# TCA cycle metabolites in mitochondrial fractions of human H3K27M DIPG cells under glutamine withdrawal and alpha-ketoglutarate rescue

Two patient-derived diffuse intrinsic pontine glioma cell lines carrying the histone H3K27M mutation were grown in regular medium, in glutamine-free medium, or in glutamine-free medium supplemented with alpha-ketoglutarate. Mitochondrial fractions were then analysed by GC-MS for TCA cycle intermediates and related acids. Glutamine normally enters the TCA cycle through glutamate and alpha-ketoglutarate, so its removal tests how far these cells rely on glutamine for anaplerosis.

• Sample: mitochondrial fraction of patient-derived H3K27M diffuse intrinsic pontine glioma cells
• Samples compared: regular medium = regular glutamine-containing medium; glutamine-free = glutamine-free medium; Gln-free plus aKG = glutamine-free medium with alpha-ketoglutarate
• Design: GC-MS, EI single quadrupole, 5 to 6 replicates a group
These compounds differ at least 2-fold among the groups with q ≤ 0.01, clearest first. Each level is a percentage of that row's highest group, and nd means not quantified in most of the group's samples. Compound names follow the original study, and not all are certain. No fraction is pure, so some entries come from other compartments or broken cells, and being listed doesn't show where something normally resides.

| compound | regular medium | glutamine-free | Gln-free plus aKG |
| --- | --- | --- | --- |
| Aspartic acid | 100 | 24 | 14 |
| Citric acid | 100 | 35 | 22 |
| Succinic acid | 100 | 27 | 30 |
| Malic acid | 100 | 37 | 25 |
| Isocitric acid | 100 | 56 | 25 |
| 2-Oxoglutaric acid | 50 | 37 | 100 |

Aspartate, citrate, succinate and malate are all far lower without glutamine, which fits a loss of glutamine-fed anaplerosis. Adding alpha-ketoglutarate raises 2-oxoglutarate above its level in regular medium but does not restore these downstream intermediates in this fraction. Each condition pools both cell lines, and a mitochondrial fraction prepared from whole cells is unlikely to be free of cytosolic metabolites.